# Detergent-soluble pre-existing proteins of human K562 cells through a heat shock and recovery time course (rows 1–157 of 315)

Human K562 leukemia cells were given a brief non-lethal heat shock (44°C for 10 minutes) or a mock shock at 37°C, then allowed to recover at 37°C for up to five hours. A control was also taken before the shock. Cells were lysed with the mild detergent NP-40, and only the soluble fraction was kept, so a protein that aggregates shows up as a drop in soluble signal. Proteins made before the culture medium was switched, 90 minutes before the shock, carry light SILAC amino acids, which separates them from newly synthesised proteins carrying heavy labels.

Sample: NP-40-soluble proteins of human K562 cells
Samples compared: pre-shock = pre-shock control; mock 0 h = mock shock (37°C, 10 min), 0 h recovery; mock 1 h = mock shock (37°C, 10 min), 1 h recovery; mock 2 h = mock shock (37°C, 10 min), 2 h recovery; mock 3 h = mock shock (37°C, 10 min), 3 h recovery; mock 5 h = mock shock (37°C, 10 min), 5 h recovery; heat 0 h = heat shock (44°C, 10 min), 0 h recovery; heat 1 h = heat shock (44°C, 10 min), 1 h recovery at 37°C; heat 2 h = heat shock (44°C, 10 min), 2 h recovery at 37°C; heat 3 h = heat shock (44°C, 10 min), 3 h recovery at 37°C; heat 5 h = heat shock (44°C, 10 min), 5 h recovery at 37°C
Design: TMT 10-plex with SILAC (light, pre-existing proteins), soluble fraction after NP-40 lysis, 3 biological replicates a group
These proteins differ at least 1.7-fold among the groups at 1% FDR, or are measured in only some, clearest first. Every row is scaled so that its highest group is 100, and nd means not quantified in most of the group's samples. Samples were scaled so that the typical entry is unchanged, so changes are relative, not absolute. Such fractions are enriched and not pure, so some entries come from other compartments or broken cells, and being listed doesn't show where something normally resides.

| gene name | name | pre-shock | mock 0 h | mock 1 h | mock 2 h | mock 3 h | mock 5 h | heat 0 h | heat 1 h | heat 2 h | heat 3 h | heat 5 h |
| --- | --- | --- | --- | --- | --- | --- | --- | --- | --- | --- | --- | --- |
| HPF1 | Histone PARylation factor 1 | 100 | 76 | 80 | 81 | 92 | 86 | 28 | 34 | 34 | 37 | 39 |
| NOM1 | Nucleolar MIF4G domain-containing protein 1 | 100 | 82 | 86 | 86 | 89 | 99 | 22 | 32 | 30 | 34 | 48 |
| CDK11B | Cyclin-dependent kinase 11B | 100 | 64 | 77 | 77 | 68 | 77 | 26 | 37 | 39 | 42 | 42 |
| GTF2I | General transcription factor II-I | 100 | 88 | 87 | 88 | 83 | 85 | 32 | 39 | 42 | 44 | 50 |
| GTF3C1 | General transcription factor 3C polypeptide 1 | 100 | 81 | 84 | 82 | 82 | 82 | 37 | 41 | 44 | 46 | 49 |
| PARP1 | Poly [ADP-ribose] polymerase 1 | 100 | 76 | 75 | 80 | 73 | 85 | 34 | 41 | 42 | 38 | 46 |
| BAZ1A | Bromodomain adjacent to zinc finger domain protein 1A | 100 | 82 | 92 | 86 | 84 | 88 | 33 | 38 | 42 | 40 | 50 |
| TARDBP | TAR DNA-binding protein 43 | 100 | 89 | 91 | 96 | 95 | 99 | 35 | 41 | 48 | 46 | 58 |
| WRN | Bifunctional 3'-5' exonuclease/ATP-dependent helicase WRN | 100 | 71 | 84 | 81 | 74 | 86 | 31 | 35 | 38 | 37 | 46 |
| KIF4A | Chromosome-associated kinesin KIF4A | 100 | 86 | 85 | 86 | 81 | 82 | 37 | 43 | 44 | 47 | 48 |
| NKRF | NF-kappa-B-repressing factor | 100 | 78 | 85 | 91 | 84 | 93 | 33 | 40 | 41 | 43 | 50 |
| PRPF6 | Pre-mRNA-processing factor 6 | 100 | 89 | 83 | 91 | 89 | 91 | 37 | 43 | 46 | 46 | 57 |
| HELLS | Helicase, lymphoid-specific, isoform CRA_b | 100 | 91 | 73 | 73 | 59 | 67 | 27 | 27 | 31 | 26 | 29 |
| CWC22 | Pre-mRNA-splicing factor CWC22 homolog | 100 | 73 | 78 | 77 | 78 | 85 | 37 | 36 | 38 | 45 | 48 |
| LIG3 | DNA ligase 3 | 100 | 84 | 89 | 93 | 88 | 96 | 40 | 43 | 48 | 46 | 51 |
| RAD18 | E3 ubiquitin-protein ligase RAD18 | 100 | 85 | 90 | 91 | 88 | 88 | 41 | 47 | 48 | 50 | 56 |
| MATR3 | Matrin-3 | 100 | 92 | 83 | 89 | 87 | 88 | 39 | 43 | 46 | 43 | 58 |
| USP11 | Ubiquitin carboxyl-terminal hydrolase 11 | 100 | 79 | 79 | 82 | 76 | 78 | 39 | 45 | 40 | 36 | 32 |
| HIRA | Protein HIRA | 100 | 81 | 85 | 90 | 84 | 89 | 40 | 46 | 53 | 52 | 58 |
| KIN | DNA/RNA-binding protein KIN17 | 100 | 92 | 94 | 92 | 90 | 94 | 45 | 50 | 55 | 62 | 64 |
| DCUN1D5 | DCN1-like protein | 100 | 77 | 75 | 87 | 84 | 85 | 32 | 40 | 42 | 42 | 51 |
| RBM5 | RNA-binding protein 5 | 100 | 92 | 93 | 82 | 86 | 93 | 35 | 47 | 48 | 45 | 56 |
| HNRNPA0 | Heterogeneous nuclear ribonucleoprotein A0 | 100 | 91 | 93 | 92 | 91 | 95 | 41 | 48 | 52 | 52 | 60 |
| DDX41 | Probable ATP-dependent RNA helicase DDX41 | 100 | 78 | 80 | 78 | 73 | 82 | 41 | 45 | 49 | 56 | 55 |
| PDS5A | Sister chromatid cohesion protein PDS5 homolog A | 100 | 87 | 82 | 88 | 87 | 87 | 42 | 46 | 46 | 47 | 51 |
| PRAME | Melanoma antigen preferentially expressed in tumors | 100 | 67 | 52 | 47 | 38 | 34 | 32 | 32 | 33 | 30 | 37 |
| NELFCD | Negative elongation factor C/D | 100 | 81 | 80 | 86 | 82 | 82 | 41 | 46 | 43 | 46 | 55 |
| EXOSC10 | Exosome complex component 10 | 100 | 97 | 84 | 91 | 90 | 90 | 39 | 42 | 46 | 47 | 57 |
| KIFC1 | Kinesin-like protein KIFC1 | 100 | 86 | 85 | 82 | 73 | 75 | 48 | 47 | 50 | 52 | 50 |
| PPM1G | Protein phosphatase 1G | 100 | 97 | 91 | 96 | 95 | 90 | 46 | 51 | 51 | 52 | 59 |
| FEN1 | Flap endonuclease 1 | 99 | 93 | 87 | 100 | 96 | 93 | 45 | 51 | 53 | 54 | 62 |
| UHRF1 | E3 ubiquitin-protein ligase UHRF1 | 100 | 80 | 80 | 79 | 75 | 71 | 35 | 38 | 46 | 54 | 52 |
| BRD4 | Bromodomain-containing protein 4 | 100 | 91 | 81 | 85 | 93 | 83 | 39 | 48 | 57 | 58 | 73 |
| PRC1 | Protein regulator of cytokinesis 1 | 100 | 77 | 77 | 78 | 71 | 75 | 40 | 44 | 45 | 47 | 48 |
| PAF1 | RNA polymerase II-associated factor 1 homolog | 100 | 66 | 75 | 74 | 63 | 85 | 31 | 38 | 44 | 40 | 54 |
| XPC | DNA repair protein complementing XP-C cells | 100 | 75 | 77 | 82 | 81 | 91 | 38 | 47 | 53 | 48 | 54 |
| SMARCA4 | SWI/SNF-related matrix-associated actin-dependent regulator of chromatin subfamily A member 4 | 100 | 85 | 83 | 87 | 86 | 86 | 43 | 49 | 54 | 52 | 58 |
| GCN1 | Stalled ribosome sensor GCN1 | 100 | 93 | 85 | 90 | 89 | 92 | 74 | 66 | 60 | 55 | 48 |
| SCML2 | Sex comb on midleg-like protein 2 | 100 | 77 | 87 | 91 | 87 | 76 | 22 | 35 | 40 | 40 | 45 |
| HNRNPH3 | Heterogeneous nuclear ribonucleoprotein H3 | 100 | 86 | 89 | 88 | 86 | 92 | 43 | 49 | 51 | 51 | 61 |
| CDC45 | Cell division control protein 45 homolog | 100 | 80 | 86 | 83 | 85 | 82 | 46 | 48 | 49 | 51 | 50 |
| DAXX | Death domain-associated protein 6 | 100 | 94 | 81 | 86 | 84 | 82 | 34 | 46 | 55 | 54 | 68 |
| RBM15 | Putative RNA-binding protein 15 | 100 | 89 | 90 | 92 | 97 | 95 | 43 | 52 | 52 | 54 | 63 |
| HNRNPM | Heterogeneous nuclear ribonucleoprotein M | 100 | 89 | 83 | 84 | 86 | 80 | 48 | 50 | 51 | 50 | 59 |
| DDX50 | ATP-dependent RNA helicase DDX50 | 100 | 81 | 82 | 91 | 91 | 96 | 41 | 48 | 49 | 50 | 50 |
| MLH1 | DNA mismatch repair protein Mlh1 | 100 | 86 | 92 | 86 | 88 | 86 | 50 | 56 | 61 | 59 | 65 |
| NONO | Non-POU domain-containing octamer-binding protein | 100 | 94 | 92 | 97 | 96 | 93 | 49 | 60 | 63 | 59 | 72 |
| KPNA2 | Importin subunit alpha-1 | 100 | 86 | 80 | 84 | 86 | 84 | 52 | 57 | 54 | 51 | 56 |
| RBM12B | RNA-binding protein 12B | 100 | 83 | 88 | 84 | 79 | 86 | 48 | 50 | 53 | 55 | 63 |
| TOPBP1 | DNA topoisomerase 2-binding protein 1 | 100 | 84 | 86 | 92 | 87 | 90 | 46 | 52 | 53 | 55 | 58 |
| SKP2 | S-phase kinase-associated protein 2 | 100 | 79 | 87 | 77 | 82 | 80 | 43 | 45 | 52 | 54 | 55 |
| ARID3A | AT-rich interactive domain-containing protein 3A | 100 | 91 | 84 | 85 | 96 | 86 | 38 | 45 | 51 | 54 | 64 |
| MSH6 | DNA mismatch repair protein Msh6 | 100 | 89 | 90 | 94 | 92 | 95 | 51 | 59 | 61 | 57 | 62 |
| CDC73 | Parafibromin | 100 | 83 | 89 | 86 | 88 | 89 | 44 | 53 | 53 | 53 | 60 |
| UTP20 | Small subunit processome component 20 homolog | 100 | 84 | 82 | 91 | 88 | 90 | 46 | 47 | 46 | 46 | 45 |
| CTNNBL1 | Beta-catenin-like protein 1 | 100 | 88 | 82 | 90 | 85 | 92 | 41 | 44 | 48 | 52 | 60 |
| RAVER1 | Ribonucleoprotein PTB-binding 1 | 100 | 84 | 86 | 90 | 80 | 82 | 50 | 52 | 55 | 56 | 53 |
| USP48 | Ubiquitin carboxyl-terminal hydrolase 48 | 100 | 90 | 85 | 93 | 93 | 91 | 49 | 50 | 54 | 60 | 54 |
| PUS1 | tRNA pseudouridine synthase | 100 | 93 | 91 | 94 | 89 | 92 | 48 | 54 | 57 | 57 | 57 |
| NOP9 | Nucleolar protein 9 | 86 | 90 | 85 | 85 | 100 | 82 | 34 | 42 | 51 | 50 | 50 |
| NOC4L | Nucleolar complex protein 4 homolog | 100 | 87 | 88 | 85 | 85 | 87 | 40 | 48 | 44 | 45 | 59 |
| RIF1 | Telomere-associated protein RIF1 | 100 | 83 | 86 | 84 | 82 | 82 | 49 | 52 | 53 | 49 | 50 |
| NIPBL | Nipped-B-like protein | 100 | 92 | 88 | 89 | 93 | 89 | 48 | 57 | 56 | 55 | 62 |
| XAB2 | Pre-mRNA-splicing factor SYF1 | 100 | 84 | 90 | 90 | 88 | 94 | 50 | 56 | 62 | 62 | 71 |
| PRPF40A | Pre-mRNA-processing factor 40 homolog A | 100 | 80 | 76 | 87 | 84 | 86 | 47 | 50 | 52 | 55 | 66 |
| CHD1L | Chromodomain-helicase-DNA-binding protein 1-like | 100 | 79 | 83 | 85 | 88 | 88 | 48 | 46 | 45 | 56 | 53 |
| TTK | Dual specificity protein kinase TTK | 100 | 90 | 89 | 85 | 85 | 84 | 69 | 69 | 64 | 61 | 53 |
| ZC3H11A | Zinc finger CCCH domain-containing protein 11A | 100 | 90 | 88 | 86 | 86 | 95 | 49 | 49 | 53 | 55 | 64 |
| CTR9 | RNA polymerase-associated protein CTR9 homolog | 100 | 82 | 81 | 85 | 82 | 83 | 39 | 48 | 54 | 51 | 63 |
| UTP25 | U3 small nucleolar RNA-associated protein 25 homolog | 100 | 87 | 87 | 90 | 90 | 88 | 46 | 51 | 53 | 54 | 54 |
| XRCC5 | X-ray repair cross-complementing protein 5 | 100 | 94 | 90 | 94 | 90 | 94 | 55 | 56 | 57 | 57 | 60 |
| HNRNPH2 | Heterogeneous nuclear ribonucleoprotein H2 | 100 | 90 | 88 | 97 | 94 | 92 | 26 | 35 | 39 | 46 | 54 |
| RTN4IP1 | NAD(P)H oxidoreductase RTN4IP1, mitochondrial | 100 | 86 | 89 | 86 | 89 | 84 | 59 | 58 | 55 | 50 | 50 |
| POLE | DNA polymerase | 100 | 81 | 76 | 84 | 81 | 86 | 49 | 49 | 50 | 51 | 50 |
| NOC2L | Nucleolar complex protein 2 homolog | 100 | 97 | 85 | 88 | 95 | 96 | 60 | 48 | 48 | 51 | 52 |
| SUPT16H | FACT complex subunit SPT16 | 100 | 79 | 70 | 76 | 82 | 87 | 46 | 49 | 49 | 47 | 58 |
| RNF40 | E3 ubiquitin-protein ligase BRE1B | 100 | 88 | 87 | 88 | 88 | 88 | 53 | 59 | 60 | 58 | 65 |
| TFIP11 | Tuftelin-interacting protein 11 | 100 | 89 | 90 | 86 | 88 | 94 | 55 | 54 | 56 | 57 | 61 |
| MBTD1 | MBT domain-containing protein 1 | 100 | 88 | 92 | 84 | 82 | 87 | 37 | 54 | 51 | 50 | 58 |
| LAS1L | Ribosomal biogenesis protein LAS1L | 100 | 81 | 79 | 88 | 86 | 91 | 41 | 41 | 43 | 48 | 51 |
| SUGP2 | SURP and G-patch domain-containing protein 2 | 100 | 90 | 88 | 83 | 84 | 86 | 47 | 51 | 50 | 51 | 53 |
| CHD7 | Chromodomain-helicase-DNA-binding protein 7 | 100 | 88 | 85 | 89 | 88 | 83 | 47 | 49 | 51 | 50 | 55 |
| ESF1 | ESF1 homolog | 100 | 89 | 81 | 87 | 97 | 94 | 45 | 45 | 51 | 57 | 59 |
| VRK1 | Serine/threonine-protein kinase VRK1 | 100 | 95 | 96 | 99 | 98 | 97 | 58 | 59 | 59 | 56 | 58 |
| CBFA2T3 | Protein CBFA2T3 | 100 | 90 | 92 | 87 | 81 | 75 | 49 | 50 | 57 | 57 | 58 |
| TCEB3 | Transcription elongation factor B (SIII), polypeptide 3 (110kDa, elongin A), isoform CRA_a | 100 | 100 | 90 | 94 | 88 | 88 | 45 | 56 | 58 | 59 | 73 |
| UBTF | Nucleolar transcription factor 1 | 100 | 90 | 61 | 70 | 71 | 79 | 38 | 42 | 42 | 44 | 50 |
| EYA3 | Eyes absent homolog | 100 | 97 | 78 | 89 | 84 | 93 | 36 | 43 | 47 | 47 | 50 |
| QSER1 | Glutamine and serine-rich protein 1 | 100 | 83 | 94 | 93 | 96 | 90 | 42 | 55 | 53 | 49 | 69 |
| STAT1 | Signal transducer and activator of transcription 1-alpha/beta | 100 | 86 | 84 | 89 | 86 | 89 | 70 | 67 | 64 | 58 | 56 |
| UBN2 | Ubinuclein-2 | 100 | 92 | 93 | 77 | 90 | 78 | 38 | 39 | 48 | 47 | 51 |
| SMARCC1 | SWI/SNF complex subunit SMARCC1 | 100 | 93 | 87 | 91 | 90 | 87 | 48 | 57 | 63 | 64 | 69 |
| ZMYM4 | Zinc finger MYM-type protein 4 | 100 | 95 | 88 | 97 | 84 | 94 | 43 | 44 | 49 | 53 | 54 |
| NOSIP | Nitric oxide synthase-interacting protein | 100 | 91 | 91 | 89 | 86 | 84 | 56 | 58 | 64 | 62 | 68 |
| PUM3 | Pumilio homolog 3 | 88 | 95 | 85 | 98 | 97 | 100 | 46 | 47 | 59 | 37 | 57 |
| SON | Protein SON | 100 | 79 | 85 | 89 | 86 | 95 | 46 | 52 | 53 | 51 | 61 |
| CDK5RAP1 | Mitochondrial tRNA methylthiotransferase CDK5RAP1 | 100 | 86 | 85 | 78 | 80 | 74 | 69 | 64 | 58 | 54 | 51 |
| RRP1 | Ribosomal RNA processing protein 1 homolog A | 95 | 98 | 88 | 100 | 99 | 93 | 41 | 36 | 40 | 47 | 59 |
| LIN54 | Protein lin-54 homolog | 100 | 85 | 82 | 90 | 77 | 81 | 49 | 46 | 50 | 34 | 61 |
| SMARCD2 | SMARCD2 protein | 100 | 95 | 86 | 97 | 88 | 87 | 42 | 50 | 52 | 51 | 71 |
| PCF11 | Pre-mRNA cleavage complex 2 protein Pcf11 | 100 | 84 | 81 | 82 | 85 | 86 | 44 | 50 | 56 | 62 | 69 |
| PAXBP1 | PAX3- and PAX7-binding protein 1 | 100 | 93 | 90 | 92 | 88 | 94 | 56 | 56 | 58 | 63 | 68 |
| ABT1 | Activator of basal transcription 1 | 100 | 86 | 81 | 87 | 78 | 90 | 45 | 49 | 51 | 46 | 60 |
| GTPBP10 | GTP-binding protein 10 | 98 | 100 | 90 | 84 | 91 | 80 | 73 | 68 | 62 | 55 | 56 |
| HMCES | Embryonic stem cell-specific 5-hydroxymethylcytosine-binding protein | 100 | 80 | 76 | 79 | 67 | 80 | 47 | 45 | 46 | 49 | 45 |
| RBM6 | RNA-binding protein 6 | 100 | 91 | 93 | 92 | 93 | 95 | 55 | 62 | 64 | 62 | 70 |
| KAT8 | Histone acetyltransferase KAT8 | 100 | 87 | 74 | 83 | 77 | 87 | 38 | 49 | 54 | 57 | 50 |
| ZNHIT6 | Box C/D snoRNA protein 1 | 100 | 88 | 83 | 86 | 91 | 76 | 51 | 51 | 55 | 57 | 65 |
| HNRNPL | Heterogeneous nuclear ribonucleoprotein L | 100 | 90 | 89 | 93 | 93 | 98 | 56 | 62 | 63 | 65 | 70 |
| CDC5L | Cell division cycle 5-like protein | 100 | 94 | 89 | 92 | 91 | 93 | 54 | 57 | 61 | 67 | 71 |
| KNL1 | Outer kinetochore KNL1 complex subunit KNL1 | 100 | 84 | 89 | 79 | 83 | 87 | 56 | 57 | 58 | 59 | 58 |
| EZH2 | Histone-lysine N-methyltransferase EZH2 | 100 | 84 | 85 | 87 | 84 | 79 | 49 | 52 | 58 | 58 | 66 |
| DDX42 | ATP-dependent RNA helicase DDX42 | 100 | 93 | 87 | 92 | 88 | 87 | 48 | 60 | 62 | 65 | 68 |
| PRORP | Mitochondrial ribonuclease P catalytic subunit | 100 | 71 | 70 | 82 | 71 | 77 | 38 | 52 | 35 | 33 | 46 |
| ANLN | Anillin | 100 | 86 | 84 | 81 | 80 | 80 | 53 | 57 | 60 | 60 | 65 |
| PRPF31 | U4/U6 small nuclear ribonucleoprotein Prp31 | 100 | 100 | 90 | 96 | 94 | 99 | 58 | 56 | 63 | 60 | 71 |
| SMARCA2 | SWI/SNF-related matrix-associated actin-dependent regulator of chromatin subfamily A member 2 | 100 | 88 | 91 | 93 | 76 | 89 | 48 | 56 | 59 | 56 | 63 |
| SMARCA5 | SWI/SNF-related matrix-associated actin-dependent regulator of chromatin subfamily A member 5 | 100 | 90 | 83 | 89 | 88 | 86 | 51 | 51 | 53 | 56 | 57 |
| ZMYM3 | Zinc finger MYM-type protein 3 | 100 | 78 | 82 | 83 | 64 | 79 | 43 | 42 | 48 | 43 | 45 |
| INTS1 | Integrator complex subunit 1 | 100 | 88 | 90 | 88 | 88 | 89 | 52 | 57 | 61 | 64 | 73 |
| RBM14 | RNA-binding protein 14 | 100 | 97 | 93 | 94 | 98 | 99 | 50 | 55 | 58 | 54 | 68 |
| WRNIP1 | ATPase WRNIP1 | 100 | 87 | 88 | 83 | 84 | 88 | 53 | 56 | 56 | 50 | 55 |
| SAP18 | Histone deacetylase complex subunit SAP18 | 100 | 81 | 86 | 86 | 85 | 87 | 52 | 61 | 61 | 55 | 71 |
| ADNP | Activity-dependent neuroprotector homeobox protein | 100 | 88 | 89 | 94 | 88 | 95 | 52 | 54 | 62 | 62 | 66 |
| CRNKL1 | Crooked neck-like protein 1 | 100 | 86 | 84 | 91 | 89 | 89 | 52 | 57 | 55 | 59 | 65 |
| RRP12 | RRP12-like protein | 100 | 93 | 88 | 95 | 88 | 98 | 56 | 56 | 59 | 59 | 55 |
| FANCI | Fanconi anemia group I protein | 100 | 90 | 88 | 89 | 85 | 86 | 58 | 57 | 57 | 58 | 56 |
| PDCD2 | Programmed cell death protein 2 | 100 | 91 | 88 | 83 | 81 | 77 | 56 | 54 | 58 | 51 | 55 |
| LRWD1 | Leucine-rich repeat and WD repeat-containing protein 1 | 100 | 93 | 87 | 87 | 87 | 84 | 54 | 55 | 62 | 60 | 64 |
| NELFA | Negative elongation factor A | 100 | 98 | 91 | 91 | 95 | 87 | 49 | 57 | 56 | 62 | 74 |
| TRA2A | Transformer-2 protein homolog alpha | 100 | 76 | 82 | 85 | 83 | 86 | 50 | 56 | 56 | 55 | 65 |
| CHD4 | Chromodomain-helicase-DNA-binding protein 4 | 100 | 89 | 91 | 92 | 90 | 85 | 50 | 59 | 61 | 59 | 60 |
| RECQL5 | ATP-dependent DNA helicase Q5 | 100 | 93 | 89 | 84 | 91 | 91 | 50 | 53 | 59 | 49 | 58 |
| TBRG4 | FAST kinase domain-containing protein 4 | 100 | 94 | 91 | 95 | 93 | 91 | 66 | 68 | 64 | 55 | 60 |
| HTATSF1 | 17S U2 SnRNP complex component HTATSF1 | 100 | 92 | 86 | 93 | 85 | 87 | 49 | 60 | 68 | 59 | 68 |
| REXO1 | RNA exonuclease 1 homolog | 100 | 92 | 90 | 83 | 93 | 77 | 44 | 54 | 56 | 49 | 67 |
| NCBP3 | Nuclear cap-binding protein subunit 3 | 99 | 94 | 90 | 94 | 100 | 100 | 53 | 59 | 61 | 63 | 72 |
| IRF2BP1 | Interferon regulatory factor 2-binding protein 1 | 89 | 82 | 85 | 89 | 100 | 94 | 51 | 56 | 60 | 65 | 77 |
| GTF3C3 | General transcription factor 3C polypeptide 3 | 100 | 98 | 83 | 88 | 87 | 92 | 49 | 50 | 52 | 46 | 49 |
| MAD1L1 | Mitotic spindle assembly checkpoint protein MAD1 | 100 | 95 | 97 | 92 | 92 | 92 | 57 | 65 | 69 | 66 | 72 |
| POLR1E | DNA-directed RNA polymerase I subunit RPA49 | 100 | 94 | 91 | 92 | 89 | 92 | 56 | 58 | 60 | 67 | 74 |
| RANBP2 | E3 SUMO-protein ligase RanBP2 | 100 | 90 | 94 | 94 | 89 | 90 | 56 | 67 | 65 | 65 | 69 |
| CHAF1A | Chromatin assembly factor 1 subunit A | 100 | 92 | 88 | 88 | 85 | 88 | 55 | 63 | 73 | 74 | 82 |
| TTLL12 | Tubulin--tyrosine ligase-like protein 12 | 100 | 88 | 91 | 91 | 92 | 94 | 64 | 62 | 56 | 59 | 56 |
| MRPS34 | Small ribosomal subunit protein mS34 | 100 | 78 | 84 | 93 | 87 | 99 | 74 | 72 | 65 | 40 | 70 |
| PNKP | Bifunctional polynucleotide phosphatase/kinase | 97 | 90 | 87 | 100 | 84 | 92 | 55 | 54 | 58 | 68 | 61 |
| PBRM1 | Protein polybromo-1 | 100 | 79 | 78 | 82 | 79 | 84 | 45 | 53 | 49 | 54 | 59 |
| NOP14 | Nucleolar protein 14 | 97 | 100 | 94 | 93 | 91 | 99 | 49 | 54 | 51 | 53 | 67 |
| OGFR | Opioid growth factor receptor | 100 | 93 | 89 | 96 | 93 | 93 | 50 | 62 | 66 | 62 | 77 |
| SLIRP | SRA stem-loop-interacting RNA-binding protein, mitochondrial | 88 | 100 | 88 | 91 | 91 | 87 | 53 | 55 | 56 | 46 | 54 |
| PPIG | Peptidyl-prolyl cis-trans isomerase G | 100 | 73 | 82 | 85 | 76 | 93 | 43 | 45 | 52 | 52 | 52 |
| WEE1 | Wee1-like protein kinase | 100 | 58 | 73 | 72 | 71 | 54 | 42 | 59 | 38 | 47 | 25 |
| SMCHD1 | Structural maintenance of chromosomes flexible hinge domain-containing protein 1 | 100 | 94 | 88 | 88 | 89 | 97 | 61 | 58 | 57 | 62 | 65 |
| PTBP3 | Polypyrimidine tract-binding protein 3 | 94 | 89 | 92 | 89 | 99 | 100 | 57 | 62 | 63 | 65 | 73 |
| ZC3H18 | Zinc finger CCCH domain-containing protein 18 | 100 | 81 | 79 | 85 | 78 | 81 | 50 | 57 | 57 | 53 | 65 |
| UBL5 | Ubiquitin-like protein 5 | 100 | 84 | 69 | 52 | 46 | 40 | 67 | 54 | 44 | 39 | 35 |
| PKMYT1 | Membrane-associated tyrosine- and threonine-specific cdc2-inhibitory kinase | 100 | 89 | 87 | 84 | 82 | 81 | 75 | 70 | 63 | 60 | 52 |

The proteins with the largest changes are mostly nuclear chromatin and RNA-processing factors, such as PARP1, HPF1, TARDBP, GTF2I and several splicing factors. Their soluble levels fall to roughly a third of the pre-shock value right after heat shock and partly recover over five hours, whereas HELLS stays low throughout, in line with its persistence in aggregates. Many of these proteins also sit somewhat below the pre-shock control in the mock-shocked samples, so heat effects are best judged against the mock sample at the same time point.